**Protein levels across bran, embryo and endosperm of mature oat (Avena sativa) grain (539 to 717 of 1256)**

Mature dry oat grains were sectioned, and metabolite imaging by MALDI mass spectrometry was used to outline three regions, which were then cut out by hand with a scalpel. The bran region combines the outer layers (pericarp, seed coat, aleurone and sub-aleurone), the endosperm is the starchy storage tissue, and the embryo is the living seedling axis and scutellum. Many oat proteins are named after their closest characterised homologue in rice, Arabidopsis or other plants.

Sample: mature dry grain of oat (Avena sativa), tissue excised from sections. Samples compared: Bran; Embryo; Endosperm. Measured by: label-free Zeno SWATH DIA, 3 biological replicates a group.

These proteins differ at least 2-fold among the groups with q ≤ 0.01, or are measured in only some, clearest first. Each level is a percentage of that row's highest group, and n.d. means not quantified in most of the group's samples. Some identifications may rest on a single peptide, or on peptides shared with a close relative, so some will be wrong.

Nucleoside diphosphate kinase 2, chloroplastic (NDPK2) from Nicotiana tabacum: Bran = 52, Embryo = 23, Endosperm = 100; Transcription initiation factor IIA subunit 2 (TFIIAy) from Oryza sativa: Bran = 71, Embryo = 100, Endosperm = 15; uncharacterized (AVESA.00001b.r3.1Ag0001714): Bran = 100, Embryo = 23, Endosperm = 82; Protein DEFECTIVE IN EXINE FORMATION 1 (DEX1) from Arabidopsis thaliana: Bran = 92, Embryo = 30, Endosperm = 100; Pumilio homolog 24 (APUM24) from Arabidopsis thaliana: Bran = 27, Embryo = 100, Endosperm = n.d.; FACT complex subunit SPT16 (SPT16) from Oryza sativa: Bran = 41, Embryo = 100, Endosperm = 25; Peroxidase 21 (PER21) from Arabidopsis thaliana: Bran = 69, Embryo = 31, Endosperm = 100; Glyoxylate/succinic semialdehyde reductase 1 (GLYR1) from Arabidopsis thaliana: Bran = 77, Embryo = 29, Endosperm = 100; Purple acid phosphatase 17 (PAP17/PAP4) from Arabidopsis thaliana: Bran = 100, Embryo = 23, Endosperm = 32; Probable ATP synthase 24 kDa subunit, mitochondrial (At2g21870) from Arabidopsis thaliana: Bran = 63, Embryo = 100, Endosperm = 31; Cytochrome c oxidase subunit 6b-1 (COX6B-1) from Arabidopsis thaliana: Bran = 58, Embryo = 100, Endosperm = 22; NADH dehydrogenase [ubiquinone] 1 alpha subcomplex subunit 2 (At5g47890) from Arabidopsis thaliana: Bran = 35, Embryo = 100, Endosperm = 19; Mitochondrial outer membrane porin (VDAC1) from Triticum aestivum: Bran = 58, Embryo = 100, Endosperm = 30; Protein DNA-DAMAGE INDUCIBLE 1 (DDI1) from Arabidopsis thaliana: Bran = 76, Embryo = 33, Endosperm = 100; Multiple organellar RNA editing factor 5, chloroplastic/mitochondrial (MORF5) from Arabidopsis thaliana: Bran = 30, Embryo = 100, Endosperm = 25; Polyadenylate-binding protein-interacting protein 12 (CID12) from Arabidopsis thaliana: Bran = 100, Embryo = 29, Endosperm = 86.
Multicopper oxidase LPR1 homolog 2 (LPR2) from Oryza sativa: Bran = 51, Embryo = 18, Endosperm = 100; Molybdopterin biosynthesis protein CNX1 (CNX1) from Arabidopsis thaliana: Bran = 59, Embryo = 100, Endosperm = 29; ATP synthase subunit delta', mitochondrial (ATP4) from Ipomoea batatas: Bran = 59, Embryo = 100, Endosperm = 27; uncharacterized (AVESA.00001b.r3.2Ag0000999): Bran = n.d., Embryo = 100, Endosperm = 16; Annexin D1 (ANN1) from Arabidopsis thaliana: Bran = 56, Embryo = 32, Endosperm = 100; Putative transcription elongation factor SPT5 homolog 1 (At4g08350) from Arabidopsis thaliana: Bran = 46, Embryo = 100, Endosperm = 18; Protein HVA22 (HVA22) from Hordeum vulgare: Bran = 30, Embryo = 100, Endosperm = n.d.; Embryo-specific protein ATS3B (ATS3B) from Arabidopsis thaliana: Bran = 32, Embryo = 100, Endosperm = n.d.; Inositol-3-phosphate synthase (INO1) from Hordeum vulgare: Bran = 41, Embryo = 24, Endosperm = 100; Replication factor C subunit 5 (RFC5) from Oryza sativa: Bran = 26, Embryo = 100, Endosperm = n.d.; UDP-glucosyltransferase UGT13248 (UGT13) from Hordeum vulgare: Bran = 100, Embryo = 20, Endosperm = n.d.; 2'-deoxymugineic-acid 2'-dioxygenase (IDS3) from Hordeum vulgare: Bran = 77, Embryo = 30, Endosperm = 100; Small RNA degrading nuclease 3 (SDN3) from Arabidopsis thaliana: Bran = 100, Embryo = 12, Endosperm = n.d.; GLABRA2 expression modulator (GEM) from Arabidopsis thaliana: Bran = 65, Embryo = 100, Endosperm = 33; DAG protein, chloroplastic (DAG) from Antirrhinum majus: Bran = 24, Embryo = 100, Endosperm = n.d.; Expansin-like A1 (EXLA1) from Oryza sativa: Bran = 68, Embryo = 31, Endosperm = 100.
Protein root UVB sensitive 6 (RUS6) from Arabidopsis thaliana: Bran = 100, Embryo = 18, Endosperm = 76; Beta-hexosaminidase 3 (HEXO3) from Arabidopsis thaliana: Bran = 100, Embryo = 21, Endosperm = 59; Beta-glucosidase 26 (BGLU26) from Oryza sativa: Bran = 100, Embryo = 29, Endosperm = 33; Peroxisomal acyl-coenzyme A oxidase 1 (ACX1) from Arabidopsis thaliana: Bran = 100, Embryo = 35, Endosperm = 40; OVARIAN TUMOR DOMAIN-containing deubiquitinating enzyme 2 (OTU2) from Arabidopsis thaliana: Bran = 53, Embryo = 33, Endosperm = 100; Splicing factor SF3a60 homolog (ATO) from Arabidopsis thaliana: Bran = 46, Embryo = 100, Endosperm = 31; ATP-dependent (S)-NAD(P)H-hydrate dehydratase (Sb05g010020) from Sorghum bicolor: Bran = 47, Embryo = 100, Endosperm = 20; Galactokinase (GAL1) from Arabidopsis thaliana: Bran = 100, Embryo = 83, Endosperm = 24; Flap endonuclease 1-A (FEN1a) from Oryza sativa: Bran = 17, Embryo = 100, Endosperm = n.d.; Mitogen-activated protein kinase 1 (MPK1) from Oryza sativa: Bran = 51, Embryo = 25, Endosperm = 100; Cyclase-like protein 1 (CYL1) from Oryza sativa: Bran = 87, Embryo = 100, Endosperm = 13; Protein argonaute 1C (AGO1C) from Oryza sativa: Bran = 55, Embryo = 100, Endosperm = 30; Ras-related protein RIC1 (RIC1) from Oryza sativa: Bran = 80, Embryo = 36, Endosperm = 100; PRA1 family protein B2 (PRA1B2/PRA1B3/SNX2B) from Arabidopsis thaliana: Bran = 88, Embryo = 100, Endosperm = 16; Enoyl-CoA delta isomerase 2, peroxisomal (ECI2) from Arabidopsis thaliana: Bran = 100, Embryo = 44, Endosperm = 31; Isoleucine--tRNA ligase, cytoplasmic (At4g10320) from Arabidopsis thaliana: Bran = 61, Embryo = 36, Endosperm = 100.
Probable splicing factor 3A subunit 1 (At1g14650) from Arabidopsis thaliana: Bran = 38, Embryo = 100, Endosperm = 28; Branched-chain-amino-acid aminotransferase-like protein 1 (At3g05190) from Arabidopsis thaliana: Bran = 92, Embryo = 32, Endosperm = 100; UDP-glycosyltransferase 72B1 (UGT72B1) from Arabidopsis thaliana: Bran = 86, Embryo = 100, Endosperm = 26; Insulin-degrading enzyme-like 1, peroxisomal (PXM16) from Arabidopsis thaliana: Bran = 76, Embryo = 33, Endosperm = 100; Malate dehydrogenase 1, mitochondrial (At1g53240) from Arabidopsis thaliana: Bran = 80, Embryo = 100, Endosperm = 36; Long chain acyl-CoA synthetase 6, peroxisomal (LACS6) from Arabidopsis thaliana: Bran = 95, Embryo = 100, Endosperm = 29; 1-(5-phosphoribosyl)-5-[(5-phosphoribosylamino)methylideneamino] imidazole-4-carboxamide isomerase HISN3, chloroplastic (HISN3) from Arabidopsis thaliana: Bran = 86, Embryo = 29, Endosperm = 100; SCY1-like protein 2 (Scyl2) from Mus musculus: Bran = 58, Embryo = 27, Endosperm = 100; Citrate synthase 4, mitochondrial (CSY4) from Arabidopsis thaliana: Bran = 75, Embryo = 100, Endosperm = 37; Glutamate--glyoxylate aminotransferase 1 (GGAT1) from Arabidopsis thaliana: Bran = 65, Embryo = 31, Endosperm = 100; Serine/threonine protein kinase OSK4 (OSK4) from Oryza sativa: Bran = 100, Embryo = 25, Endosperm = 78; Subtilisin-like protease SBT3.17 (SBT3.17) from Arabidopsis thaliana: Bran = 39, Embryo = 31, Endosperm = 100; Succinate dehydrogenase subunit 5, mitochondrial (SDH5) from Oryza sativa: Bran = 89, Embryo = 100, Endosperm = 28; H/ACA ribonucleoprotein complex subunit 4 (CBF5) from Arabidopsis thaliana: Bran = 45, Embryo = 100, Endosperm = 28; Monodehydroascorbate reductase 3, cytosolic (MDAR3) from Oryza sativa: Bran = 61, Embryo = 36, Endosperm = 100; Calcium homeostasis endoplasmic reticulum protein (Cherp) from Mus musculus: Bran = 63, Embryo = 100, Endosperm = 22.
Large ribosomal subunit protein mL102 (rPPR5) (At2g37230) from Arabidopsis thaliana: Bran = 26, Embryo = 100, Endosperm = n.d.; Desiccation-related protein PCC13-62 (DRPE) from Craterostigma plantagineum: Bran = 100, Embryo = 32, Endosperm = n.d.; Pumilio homolog 1 (APUM1) from Arabidopsis thaliana: Bran = 42, Embryo = 100, Endosperm = 24; DNA-directed RNA polymerases II, IV and V subunit 11 (NRPB11) from Arabidopsis thaliana: Bran = 32, Embryo = 100, Endosperm = 33; Thioredoxin H-type (TRXH) from Triticum aestivum: Bran = 72, Embryo = 25, Endosperm = 100; Peptidyl-prolyl cis-trans isomerase (CYP) from Zea mays: Bran = 48, Embryo = 100, Endosperm = 31; 31 kDa ribonucleoprotein, chloroplastic (ROC4) from Nicotiana sylvestris: Bran = 53, Embryo = 27, Endosperm = 100; K(+) efflux antiporter 2, chloroplastic (KEA2) from Arabidopsis thaliana: Bran = 67, Embryo = 33, Endosperm = 100; Delta-1-pyrroline-5-carboxylate dehydrogenase 12A1, mitochondrial (ALDH12A1) from Arabidopsis thaliana: Bran = 71, Embryo = 100, Endosperm = 35; Protein DJ-1 homolog B (DJ1B) from Arabidopsis thaliana: Bran = 64, Embryo = 100, Endosperm = 36; Synaptotagmin-5 (SYT5) from Arabidopsis thaliana: Bran = 53, Embryo = 30, Endosperm = 100; uncharacterized (AVESA.00001b.r3.2Ag0002077): Bran = n.d., Embryo = 22, Endosperm = 100; Alpha-glucan phosphorylase, H isozyme (PHSH) from Triticum aestivum: Bran = 34, Embryo = 100, Endosperm = 39; 3-oxoacyl-[acyl-carrier-protein] synthase I, chloroplastic (KAS12) from Hordeum vulgare: Bran = 82, Embryo = 36, Endosperm = 100; Protein DEK (Dek) from Mus musculus: Bran = 24, Embryo = 100, Endosperm = n.d.; Glutamate synthase 1 [NADH], chloroplastic (Os01g0681900) from Oryza sativa: Bran = 29, Embryo = 23, Endosperm = 100.
Protein MEI2-like 2 (ML2) from Oryza sativa: Bran = 76, Embryo = 21, Endosperm = 100; FT-interacting protein 3 (FTIP3) from Arabidopsis thaliana: Bran = 87, Embryo = 32, Endosperm = 100; 6-phosphogluconate dehydrogenase, decarboxylating 2, chloroplastic (G6PGH2) from Oryza sativa: Bran = 71, Embryo = 32, Endosperm = 100; Small ribosomal subunit protein mL104 (rPPR9) (PNM1) from Arabidopsis thaliana: Bran = 48, Embryo = 100, Endosperm = 17; Copper chaperone for superoxide dismutase, chloroplastic (CCS) from Oryza sativa: Bran = 66, Embryo = 100, Endosperm = 28; Succinate--CoA ligase [ADP-forming] subunit beta, mitochondrial (Os02g0621700) from Oryza sativa: Bran = 66, Embryo = 100, Endosperm = 36; Methyl-CpG-binding domain-containing protein 10 (MBD10) from Arabidopsis thaliana: Bran = 64, Embryo = 100, Endosperm = 27; Probable E3 ubiquitin-protein ligase ARI8 (ARI8) from Arabidopsis thaliana: Bran = 61, Embryo = 32, Endosperm = 100; Histone H1 (H1) from Solanum pennellii: Bran = 26, Embryo = 100, Endosperm = 39; Aromatic aminotransferase ISS1 (ISS1) from Arabidopsis thaliana: Bran = 100, Embryo = 22, Endosperm = 81; Replication factor C subunit 4 (RFC4) from Oryza sativa: Bran = 27, Embryo = 100, Endosperm = 22; Phosphoserine phosphatase, chloroplastic (PSP) from Arabidopsis thaliana: Bran = 72, Embryo = 28, Endosperm = 100; 15-cis-phytoene desaturase, chloroplastic/chromoplastic (PDS1) from Oryza sativa: Bran = 51, Embryo = 21, Endosperm = 100; Protein FREE1 (FREE1) from Arabidopsis thaliana: Bran = 47, Embryo = 28, Endosperm = 100; Enolase 1 (ENO1) from Zea mays: Bran = 71, Embryo = 100, Endosperm = 19; Glucose-1-phosphate adenylyltransferase small subunit 1, chloroplastic/amyloplastic (AGPS1) from Oryza sativa: Bran = 51, Embryo = 39, Endosperm = 100.
Cysteine proteinase inhibitor 12 (Os01g0270100) from Oryza sativa: Bran = 57, Embryo = 100, Endosperm = 35; Replication factor C subunit 3 (RFC3) from Oryza sativa: Bran = 19, Embryo = 100, Endosperm = 33; Histidine-containing phosphotransfer protein 1 (AHP1) from Oryza sativa: Bran = 28, Embryo = 64, Endosperm = 100; Uncharacterized protein At1g08160 (At1g08160) from Arabidopsis thaliana: Bran = 74, Embryo = 31, Endosperm = 100; Transcription factor MYB93 (MYB93) from Arabidopsis thaliana: Bran = 100, Embryo = 99, Endosperm = 33; Glutathione S-transferase U17 (GSTU17) from Arabidopsis thaliana: Bran = 100, Embryo = 39, Endosperm = n.d.; ACT domain-containing protein ACR12 (ACR12) from Arabidopsis thaliana: Bran = 77, Embryo = 29, Endosperm = 100; Aspartate aminotransferase, chloroplastic (ASP5) from Arabidopsis thaliana: Bran = 59, Embryo = 35, Endosperm = 100; OVARIAN TUMOR DOMAIN-containing deubiquitinating enzyme 1 (OTU1) from Arabidopsis thaliana: Bran = 79, Embryo = 29, Endosperm = 100; 2-Cys peroxiredoxin BAS1, chloroplastic (BAS1) from Oryza sativa: Bran = 55, Embryo = 35, Endosperm = 100; Chaperonin CPN60-like 2, mitochondrial (At3g13860) from Arabidopsis thaliana: Bran = 54, Embryo = 100, Endosperm = 25; Eukaryotic translation initiation factor 5 (EIF5) from Zea mays: Bran = 48, Embryo = 100, Endosperm = 29; C2 domain-containing protein At1g53590 (NTMC2T6.1) from Arabidopsis thaliana: Bran = 20, Embryo = 24, Endosperm = 100; NDR1/HIN1-like protein 1 (NHL1) from Arabidopsis thaliana: Bran = 100, Embryo = 24, Endosperm = n.d.; Phosphoinositide phospholipase C 2 (PLC2) from Arabidopsis thaliana: Bran = 55, Embryo = 26, Endosperm = 100; Probable NADH dehydrogenase [ubiquinone] 1 alpha subcomplex subunit 5, mitochondrial (At5g52840) from Arabidopsis thaliana: Bran = 62, Embryo = 100, Endosperm = 33.
Glycine-rich RNA-binding protein RZ1C (RZ1C) from Arabidopsis thaliana: Bran = 42, Embryo = 100, Endosperm = 25; Flowering locus K homology domain (FLK) from Arabidopsis thaliana: Bran = 48, Embryo = 100, Endosperm = 31; Exportin-7 (XPO7) from Gallus gallus: Bran = 48, Embryo = 33, Endosperm = 100; DEAD-box ATP-dependent RNA helicase 9 (Os12g0611200) from Oryza sativa: Bran = 24, Embryo = 100, Endosperm = n.d.; Transketolase, chloroplastic (TKTC) from Zea mays: Bran = 56, Embryo = 36, Endosperm = 100; Putative ATP synthase protein YMF19 (YMF19) from Triticum aestivum: Bran = 37, Embryo = 100, Endosperm = 31; Small ribosomal subunit protein uS9m (RPS9M) from Arabidopsis thaliana: Bran = 17, Embryo = 100, Endosperm = n.d.; Uncharacterized protein At3g06530 (At3g06530) from Arabidopsis thaliana: Bran = 35, Embryo = 100, Endosperm = n.d.; 2-keto-3-deoxy-L-rhamnonate aldolase (rhmA) from Escherichia coli: Bran = 79, Embryo = 35, Endosperm = 100; UV-B-induced protein At3g17800, chloroplastic (At3g17800) from Arabidopsis thaliana: Bran = 72, Embryo = 25, Endosperm = 100; ATP synthase subunit beta, mitochondrial (ATPB) from Oryza sativa: Bran = 68, Embryo = 100, Endosperm = 37; uncharacterized (AVESA.00001b.r3.2Cg0002736): Bran = 24, Embryo = 100, Endosperm = n.d.; uncharacterized (AVESA.00001b.r3.6Cg0002221): Bran = 29, Embryo = 28, Endosperm = 100; Neutral ceramidase (Os01g0624000) from Oryza sativa: Bran = 100, Embryo = 32, Endosperm = 34; Probable cytokinin riboside 5'-monophosphate phosphoribohydrolase LOGL1 (LOGL1) from Oryza sativa: Bran = 30, Embryo = 17, Endosperm = 100; Nuclear transport factor 2 (NTF2) from Arabidopsis thaliana: Bran = 50, Embryo = 100, Endosperm = 39.
Adenine phosphoribosyltransferase 1 (APT1) from Triticum aestivum: Bran = 52, Embryo = 32, Endosperm = 100; 7-dehydrocholesterol reductase (DWF5) from Arabidopsis thaliana: Bran = 26, Embryo = 63, Endosperm = 100; L-gulonolactone oxidase 2 (GULLO2) from Arabidopsis thaliana: Bran = 100, Embryo = 26, Endosperm = n.d.; BAG family molecular chaperone regulator 7 (BAG7) from Arabidopsis thaliana: Bran = 48, Embryo = 100, Endosperm = 30; uncharacterized (AVESA.00001b.r3.3Cg0000144): Bran = 79, Embryo = 37, Endosperm = 100; Sorting and assembly machinery component 50 homolog (Samm50) from Mus musculus: Bran = 64, Embryo = 100, Endosperm = 21; Cysteine--tRNA ligase CPS1, chloroplastic/mitochondrial (CPS1) from Zea mays: Bran = 57, Embryo = 36, Endosperm = 100; Malonyl-CoA:anthocyanidin 5-O-glucoside-6''-O-malonyltransferase (5MAT) from Arabidopsis thaliana: Bran = 100, Embryo = 31, Endosperm = n.d.; Ferredoxin--NADP reductase, root isozyme, chloroplastic (Os03g0784700) from Oryza sativa: Bran = 91, Embryo = 37, Endosperm = 100; NADH-ubiquinone oxidoreductase chain 2 (ND2) from Arabidopsis thaliana: Bran = 63, Embryo = 100, Endosperm = 27; ACOC: Bran = 72, Embryo = 100, Endosperm = 40; ATP-dependent 6-phosphofructokinase 6 (PFK6) from Arabidopsis thaliana: Bran = 22, Embryo = 100, Endosperm = n.d.; Methylcrotonoyl-CoA carboxylase subunit alpha, mitochondrial (MCCA) from Oryza sativa: Bran = 75, Embryo = 100, Endosperm = 33; Isocitrate dehydrogenase [NADP], chloroplastic/mitochondrial (At5g14590) from Arabidopsis thaliana: Bran = 82, Embryo = 39, Endosperm = 100; Putative oxidoreductase C1F5.03c (SPAC1F5.03c) from Schizosaccharomyces pombe: Bran = 84, Embryo = 100, Endosperm = 36; Pyruvate dehydrogenase E1 component subunit alpha-2, mitochondrial (Os06g0246500) from Oryza sativa: Bran = 79, Embryo = 100, Endosperm = 35.
Probable mitochondrial import inner membrane translocase subunit TIM21 (TIM21) from Arabidopsis thaliana: Bran = 82, Embryo = 100, Endosperm = 25; Nucleolar protein 6 (nol6) from Xenopus laevis: Bran = 17, Embryo = 100, Endosperm = 26; Serine carboxypeptidase-like 18 (SCPL18) from Arabidopsis thaliana: Bran = 100, Embryo = 43, Endosperm = 30; Delta-aminolevulinic acid dehydratase, chloroplastic (HEMB) from Oryza sativa: Bran = 100, Embryo = 30, Endosperm = 48; Apoptosis-inducing factor homolog A (aifA) from Dictyostelium discoideum: Bran = 52, Embryo = 26, Endosperm = 100; ATP sulfurylase 1, chloroplastic (APS1/APS4) from Arabidopsis thaliana: Bran = 100, Embryo = 23, Endosperm = 91; 14-3-3-like protein GF14-B (GF14B) from Oryza sativa: Bran = 62, Embryo = 39, Endosperm = 100; Transmembrane protein 120 homolog (tmem120) from Dictyostelium discoideum: Bran = 77, Embryo = 32, Endosperm = 100; Protein transport protein SEC24 C (SEC24C) from Arabidopsis thaliana: Bran = 89, Embryo = 40, Endosperm = 100; FT-interacting protein 7 (FTIP7) from Oryza sativa: Bran = 96, Embryo = 38, Endosperm = 100; Beta-adaptin-like protein A (BETAA-AD) from Arabidopsis thaliana: Bran = 95, Embryo = 26, Endosperm = 100; PLAT domain-containing protein 1 (PLAT1) from Arabidopsis thaliana: Bran = 100, Embryo = 71, Endosperm = 36; Heat shock protein 90-6, mitochondrial (HSP90-6) from Arabidopsis thaliana: Bran = 38, Embryo = 100, Endosperm = 42; E3 ubiquitin-protein ligase WAV3 (WAV3) from Arabidopsis thaliana: Bran = 31, Embryo = 100, Endosperm = n.d.; Ferrochelatase-1, chloroplastic (Os09g0297000) from Oryza sativa: Bran = 94, Embryo = 38, Endosperm = 100; ATP phosphoribosyltransferase, chloroplastic (Os03g0134300) from Oryza sativa: Bran = 100, Embryo = 35, Endosperm = 100.
17.9 kDa class I heat shock protein (HSP17.9A) from Oryza sativa: Bran = 39, Embryo = 100, Endosperm = 38; Transmembrane 9 superfamily member 11 (TMN11) from Arabidopsis thaliana: Bran = 100, Embryo = 37, Endosperm = 80; uncharacterized (AVESA.00001b.r3.1Ag0003429): Bran = 29, Embryo = 100, Endosperm = n.d.; Protein PHOSPHATE-INDUCED 1 (PHI-1) from Nicotiana tabacum: Bran = 22, Embryo = 44, Endosperm = 100; Methylthioribose-1-phosphate isomerase (IDI2) from Hordeum vulgare: Bran = 100, Embryo = 57, Endosperm = 35; Quinone-oxidoreductase QR2 (QR2) from Triphysaria versicolor: Bran = 85, Embryo = 36, Endosperm = 100; Ubiquinol-cytochrome-c reductase complex assembly factor 1 (uqcc1) from Xenopus laevis: Bran = 29, Embryo = 100, Endosperm = 25; Pyruvate kinase, cytosolic isozyme (KPYC) from Nicotiana tabacum: Bran = 36, Embryo = 100, Endosperm = 67; uncharacterized (AVESA.00001b.r3.2Dg0003251): Bran = 30, Embryo = 21, Endosperm = 100; Mitochondrial outer membrane import complex protein METAXIN (MTX1) from Arabidopsis thaliana: Bran = 78, Embryo = 100, Endosperm = 28; Putative glucose-6-phosphate 1-epimerase (AAPC) from Cenchrus ciliaris: Bran = 61, Embryo = 39, Endosperm = 100; Oxalate--CoA ligase (AAE3) from Arabidopsis thaliana: Bran = n.d., Embryo = 100, Endosperm = 25; uncharacterized (AVESA.00001b.r3.1Cg0000481): Bran = 80, Embryo = 36, Endosperm = 100; Probable nucleoredoxin 1-2 (Os03g0405900) from Oryza sativa: Bran = 71, Embryo = 39, Endosperm = 100; Acyl-CoA-binding domain-containing protein 3 (ACBP3) from Oryza sativa: Bran = 20, Embryo = 100, Endosperm = 29; Phosphoenolpyruvate carboxylase 1 (PEPC) from Sorghum bicolor: Bran = 100, Embryo = 43, Endosperm = 35.
Phosphoglucan, water dikinase, chloroplastic (GWD3) from Oryza sativa: Bran = 33, Embryo = 100, Endosperm = 32; Vesicle-associated membrane protein 727 (VAMP727) from Arabidopsis thaliana: Bran = 69, Embryo = 30, Endosperm = 100; Transcription factor LG2 (LG2) from Zea mays: Bran = 84, Embryo = 28, Endosperm = 100.